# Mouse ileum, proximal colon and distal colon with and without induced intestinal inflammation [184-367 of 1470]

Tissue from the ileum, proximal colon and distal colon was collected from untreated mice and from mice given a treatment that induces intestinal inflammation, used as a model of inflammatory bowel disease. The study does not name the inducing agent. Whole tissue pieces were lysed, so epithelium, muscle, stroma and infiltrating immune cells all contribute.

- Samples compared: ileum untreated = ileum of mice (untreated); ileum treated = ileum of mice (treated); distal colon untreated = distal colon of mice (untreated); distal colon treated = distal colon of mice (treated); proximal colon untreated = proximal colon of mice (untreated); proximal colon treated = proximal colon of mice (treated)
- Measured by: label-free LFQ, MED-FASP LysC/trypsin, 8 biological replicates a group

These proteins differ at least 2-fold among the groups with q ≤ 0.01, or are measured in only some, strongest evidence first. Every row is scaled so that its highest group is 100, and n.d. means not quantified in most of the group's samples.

gene	protein	ileum untreated	ileum treated	distal colon untreated	distal colon treated	proximal colon untreated	proximal colon treated
Clic5	Chloride intracellular channel protein 5	77	100	35	30	20	18
Gal3st2	Galactose-3-O-sulfotransferase 2	27	40	56	100	5	12
Cldn15	Claudin-15	100	80	23	8	40	27
Smim24	Small integral membrane protein 24	100	87	3	n.d.	n.d.	n.d.
Clmn	Calmin	21	22	100	80	86	80
Cyp3a13	Cytochrome P450 3A13	70	100	25	19	25	20
Rtkn	Rhotekin	98	100	17	16	23	18
Faah	Fatty-acid amide hydrolase 1	84	100	33	20	41	30
Itgam	Integrin alpha-M	39	34	13	100	14	93
Agpat2	1-acyl-sn-glycerol-3-phosphate acyltransferase beta	100	89	16	14	37	26
B3gnt3	N-acetyllactosaminide beta-1,3-N-acetylglucosaminyltransferase 3	26	21	84	100	72	63
Dab2	Disabled homolog 2	17	14	46	100	35	79
Gcnt3	Beta-1,3-galactosyl-O-glycosyl-glycoprotein beta-1,6-N-acetylglucosaminyltransferase 3	15	16	24	25	100	79
Pls1	Plastin-1	80	100	24	23	27	26
Muc4	Mucin-4	8	8	86	60	88	100
Gprc5a	Retinoic acid-induced protein 3	21	9	100	92	45	59
Pde2a	cGMP-dependent 3',5'-cyclic phosphodiesterase	22	19	67	45	100	70
Amn	Protein amnionless	96	100	n.d.	n.d.	5	n.d.
Gstm2	Glutathione S-transferase Mu 2	25	22	100	68	69	54
Cbr1	Carbonyl reductase [NADPH] 1	25	26	100	66	87	61
Gstm3	Glutathione S-transferase Mu 3	18	17	100	50	83	51
Tgfbi	Transforming growth factor-beta-induced protein ig-h3	100	75	24	25	20	24
Glod5	Glyoxalase domain-containing protein 5	76	100	36	23	24	16
Nxpe4	NXPE family member 4	2	n.d.	100	69	5	6
Pck1	Phosphoenolpyruvate carboxykinase, cytosolic [GTP]	12	15	90	24	100	47
Galnt12	Polypeptide N-acetylgalactosaminyltransferase 12	21	18	45	34	100	74
Reg3b	Regenerating islet-derived protein 3-beta	67	100	2	<1	8	62
Zfp334	Zinc finger protein 334	41	100	9	9	10	11
Nherf1	Na(+)/H(+) exchange regulatory cofactor NHE-RF1	85	100	31	25	25	23
Lipe	Hormone-sensitive lipase	77	100	19	35	21	28
Pfkl	ATP-dependent 6-phosphofructokinase, liver type	30	31	95	75	100	80
Gstk1	Glutathione S-transferase kappa 1	19	19	44	48	100	67
Rap1gap	Rap1 GTPase-activating protein 1	16	15	31	25	100	53
Aldh1a2	Retinal dehydrogenase 2	77	100	17	21	21	21
Tfcp2l1	Transcription factor CP2-like protein 1	20	18	100	70	70	42
Gzma	Granzyme A	100	99	3	1	2	2
Slc43a2	Large neutral amino acids transporter small subunit 4	62	100	5	n.d.	n.d.	n.d.
Chst4	Carbohydrate sulfotransferase 4	13	n.d.	74	71	95	100
Tm6sf2	Transmembrane 6 superfamily member 2	88	100	4	n.d.	n.d.	n.d.
C4b	Complement C4-B	41	53	18	88	22	100
Galnt4	Polypeptide N-acetylgalactosaminyltransferase 4	29	26	60	49	100	60
Gsdmc2	Gasdermin-C2	18	13	80	100	56	74
Cyp4b1	Cytochrome P450 4B1	100	89	11	14	92	17
Chgb	Secretogranin-1	18	19	68	77	96	100
Nherf4	Na(+)/H(+) exchange regulatory cofactor NHE-RF4	79	100	20	17	22	24
Chga	Chromogranin-A	17	28	53	72	100	92
Lrg1	Leucine-rich HEV glycoprotein	10	41	8	88	11	100
C1galt1c1	C1GALT1-specific chaperone 1	25	22	44	43	100	69
Acly	ATP-citrate synthase	26	23	100	93	50	45
Reg4	Regenerating islet-derived protein 4	41	34	100	15	24	9
Ca8	Carbonic anhydrase-related protein	22	17	6	4	100	63
Vil1	Villin-1	100	95	39	34	37	33
Tmigd1	Transmembrane and immunoglobulin domain-containing protein 1	100	79	n.d.	n.d.	9	n.d.
Epx	Eosinophil peroxidase	37	27	8	68	14	100
Dcxr	L-xylulose reductase	24	26	85	100	73	66
C1galt1	Glycoprotein-N-acetylgalactosamine 3-beta-galactosyltransferase 1	25	22	44	38	100	68
Galnt3	Polypeptide N-acetylgalactosaminyltransferase 3	27	22	47	42	100	80
Abcc3	ATP-binding cassette sub-family C member 3	33	26	61	58	100	65
Hk3	Hexokinase-3	56	49	14	99	16	100
Golm1	Golgi membrane protein 1	32	28	100	92	75	74
Me2	NAD-dependent malic enzyme, mitochondrial	82	100	46	36	41	30
Col3a1	Collagen alpha-1(III) chain	13	12	16	62	14	100
Stard5	StAR-related lipid transfer protein 5	15	15	49	58	100	72
Csad	Cysteine sulfinic acid decarboxylase	18	21	100	68	45	35
Aldh1l1	Cytosolic 10-formyltetrahydrofolate dehydrogenase	48	66	83	100	14	26
Uap1	UDP-N-acetylhexosamine pyrophosphorylase	30	44	71	67	100	90
Lsr	Lipolysis-stimulated lipoprotein receptor	100	78	63	51	25	18
Hsd17b2	Estradiol 17-beta-dehydrogenase 2	21	17	66	67	100	63
Cdhr2	Cadherin-related family member 2	89	100	30	24	35	32
Gpt	Alanine aminotransferase 1	85	100	23	15	72	29
Capn5	Calpain-5	28	26	94	100	81	85
Slc26a2	Sulfate transporter	27	26	100	79	77	57
Ces1f	Carboxylesterase 1F	45	36	20	7	100	46
Sqor	Sulfide:quinone oxidoreductase, mitochondrial	26	25	66	78	100	88
Ftl1	Ferritin light chain 1	22	21	50	75	100	74
Fam3c	Protein FAM3C	100	74	18	23	34	22
Hgfac	Hepatocyte growth factor activator serine protease	29	33	95	100	75	91
Dqx1	ATP-dependent RNA helicase homolog DQX1	69	100	29	19	40	34
Vps13c	Intermembrane lipid transfer protein VPS13C	35	35	100	94	75	81
Hnf4g	Hepatocyte nuclear factor 4-gamma	61	100	10	10	n.d.	n.d.
Stard10	START domain-containing protein 10	33	36	84	62	100	72
Golt1b	Vesicle transport protein GOT1B	34	17	63	61	100	65
Aldh18a1	Delta-1-pyrroline-5-carboxylate synthase	95	100	32	29	46	43
Tstd1	Thiosulfate sulfurtransferase (rhodanese)-like domain containing 1	20	21	90	81	100	76
Upp1	Uridine phosphorylase 1	100	90	23	66	8	35
Lgals9	Galectin-9	89	100	16	38	37	39
Aldh9a1	4-trimethylaminobutyraldehyde dehydrogenase	81	100	28	31	29	29
Dmbt1	Scavenger receptor cysteine-rich domain-containing protein DMBT1	17	22	22	66	49	100
Tmem120a	Transmembrane protein 120A	100	96	28	21	27	30
C3	Complement C3	27	44	20	100	23	100
Fbln2	Fibulin-2	23	20	60	100	51	100
Thap4	Peroxynitrite isomerase THAP4	15	19	62	32	100	64
Abcd4	Lysosomal cobalamin transporter ABCD4	100	88	24	23	21	19
Acsl3	Fatty acid CoA ligase Acsl3	26	25	83	76	100	66
Galnt7	N-acetylgalactosaminyltransferase 7	32	29	64	49	100	69
Cdh13	Cadherin-13	15	15	69	100	34	55
Hoga1	4-hydroxy-2-oxoglutarate aldolase, mitochondrial	n.d.	10	100	81	24	20
Tgtp2/Tgtp1	T-cell-specific guanine nucleotide triphosphate-binding protein 2	60	83	7	100	8	92
Acads	Short-chain specific acyl-CoA dehydrogenase, mitochondrial	25	29	69	60	100	76
Cfh	Complement factor H	32	20	12	72	15	100
Kiaa0319l	Dyslexia-associated protein KIAA0319-like protein	90	100	33	25	35	34
Pygb	Glycogen phosphorylase, brain form	35	33	100	96	83	76
Gmpr	GMP reductase 1	12	13	100	54	28	23
Cyp2d10	Cytochrome P450 2D10	4	n.d.	71	100	12	27
Fcgr2	Low affinity immunoglobulin gamma Fc region receptor II	18	12	15	100	28	96
Cd82	CD82 antigen	100	88	50	34	38	24
Myo1f	Myosin IF	62	52	21	85	21	100
Apoa1	Apolipoprotein A-I	62	100	18	82	25	74
Slc3a2	Amino acid transporter heavy chain SLC3A2	80	100	34	34	35	40
Pc	Pyruvate carboxylase, mitochondrial	16	18	98	100	22	25
Slc7a8	Large neutral amino acids transporter small subunit 2	77	100	9	12	n.d.	n.d.
Ca4	Carbonic anhydrase 4	22	21	92	100	53	68
Hsd3b3/Hsd3b6	3 beta-hydroxysteroid dehydrogenase/Delta 5-->4-isomerase type 3	14	14	32	20	100	74
Pla2g4c	Cytosolic phospholipase A2 gamma	100	24	2	<1	<1	<1
Alox15	Polyunsaturated fatty acid lipoxygenase ALOX15	22	29	9	44	8	100
Cracd	Capping protein-inhibiting regulator of actin dynamics	67	100	30	20	22	17
Nat8f4	N-acetyltransferase 8 (GCN5-related) family member 4	100	59	16	21	10	n.d.
Fam114a1	Protein Noxp20	35	29	90	77	100	91
Vwa8	von Willebrand factor A domain-containing protein 8	36	38	98	87	100	87
S100a4	Protein S100-A4	22	21	47	100	32	73
Galnt5	Polypeptide N-acetylgalactosaminyltransferase 5	29	21	49	28	100	71
Lgals3	Galectin-3	34	29	100	85	94	74
Ugdh	UDP-glucose 6-dehydrogenase	18	19	35	19	100	45
Bspry	B box and SPRY domain-containing protein	32	32	96	96	100	93
Kbtbd11	Kelch repeat and BTB domain-containing protein 11	100	94	35	31	74	48
Spink1	Serine protease inhibitor Kazal-type 1	8	10	82	100	9	18
Far1	Fatty acyl-CoA reductase 1	15	n.d.	73	100	82	92
Akr1b7	Aldo-keto reductase family 1 member B7	50	100	20	21	16	18
Espn	Espin	95	100	31	13	41	30
Mfap5	Microfibrillar-associated protein 5	8	5	37	100	14	13
Papss2	Bifunctional 3'-phosphoadenosine 5'-phosphosulfate synthase 2	31	30	74	61	100	69
Fxyd3	FXYD domain-containing ion transport regulator 3	14	26	100	66	100	62
Dock2	Dedicator of cytokinesis protein 2	99	100	25	92	28	82
Ca12	Carbonic anhydrase 12	22	24	13	14	100	68
Tnfaip8	Tumor necrosis factor alpha-induced protein 8	35	35	75	100	84	99
Atp2a3	Sarcoplasmic/endoplasmic reticulum calcium ATPase 3	43	37	93	81	100	82
Vcan	Versican core protein	23	18	56	100	49	92
Gopc	Golgi-associated PDZ and coiled-coil motif-containing protein	34	29	71	48	100	73
Ear6	Ear6 protein	23	26	8	87	14	100
Stim1	Stromal interaction molecule 1	35	31	100	92	70	59
Slc25a22	Mitochondrial glutamate carrier 1	100	92	35	35	59	40
Cd74	H-2 class II histocompatibility antigen gamma chain	100	89	12	28	9	19
B4galnt1	Beta-1,4 N-acetylgalactosaminyltransferase 1	100	97	24	8	81	58
Cd14	Monocyte differentiation antigen CD14	26	19	23	100	17	92
Slc10a2	Ileal sodium/bile acid cotransporter	89	100	n.d.	n.d.	15	10
Acss2	Acetyl-coenzyme A synthetase, cytoplasmic	29	30	100	79	63	51
Gatm	Glycine amidinotransferase, mitochondrial	16	10	67	100	16	44
Lyz2	Lysozyme C-2	35	17	12	83	n.d.	100
Slc35a2	UDP-galactose translocator	32	24	72	68	100	67
Scp2	Sterol carrier protein 2	72	100	33	43	51	46
Thbs1	Thrombospondin-1	25	14	24	70	22	100
Plcb3	1-phosphatidylinositol 4,5-bisphosphate phosphodiesterase beta-3	92	100	45	40	43	40
Ptprc	Receptor-type tyrosine-protein phosphatase C	100	92	28	81	27	67
Prg2	Bone marrow proteoglycan	51	43	7	100	14	80
Itgax	Integrin alpha-X	100	72	20	44	19	35
Oas1a	2'-5'-oligoadenylate synthase 1A	36	22	52	100	52	60
Yipf1	Protein YIPF1	24	21	47	39	100	39
Dhrs11	Dehydrogenase/reductase SDR family member 11	75	100	39	30	45	29
Septin5	Septin-5	87	100	38	44	51	58
Slc35d1	Nucleotide sugar transporter SLC35D1	13	13	14	12	100	36
Calml4	Calmodulin-like protein 4	83	100	42	27	44	35
Slc26a3	Chloride anion exchanger	14	10	100	63	18	16
Cyp4f40	Cytochrome P450, family 4, subfamily f, polypeptide 40	97	100	29	31	39	44
Bcas1	Breast carcinoma-amplified sequence 1 homolog	33	31	70	84	100	87
Ppa2	Inorganic pyrophosphatase 2, mitochondrial	32	35	73	57	100	73
Igfbp7	Insulin-like growth factor-binding protein 7	38	50	26	100	27	85
Phlpp2	PH domain leucine-rich repeat-containing protein phosphatase 2	64	100	47	34	28	26
Hk2	Hexokinase-2	30	30	80	100	53	80
Nmes1	Normal mucosa of esophagus-specific gene 1 protein	27	22	89	100	78	62
Guca2a	Guanylin	40	41	37	13	100	63
Itih1	Inter-alpha-trypsin inhibitor heavy chain H1	31	27	23	100	29	90
Galnt10	Polypeptide N-acetylgalactosaminyltransferase 10	32	23	74	31	100	56
Adipoq	Adiponectin	21	25	59	100	37	54
Golm2	Protein GOLM2	16	14	17	15	100	53
Agl	Glycogen debranching enzyme	42	35	100	90	86	79
Vnn1	Pantetheinase	36	100	n.d.	n.d.	12	16
Fads2	Acyl-CoA 6-desaturase	29	26	69	100	16	34
Ano1	Anoctamin-1	15	21	100	27	25	32
Fah	Fumarylacetoacetase	24	29	62	39	100	70
Slc16a1	Monocarboxylate transporter 1	28	32	100	88	76	58
Pick1	Galectin	30	28	86	69	85	100
Glul	Glutamine synthetase	16	19	100	99	44	54
Pdlim2	PDZ and LIM domain protein 2	100	87	27	20	61	34
Aldh1b1	Aldehyde dehydrogenase X, mitochondrial	83	100	47	30	60	42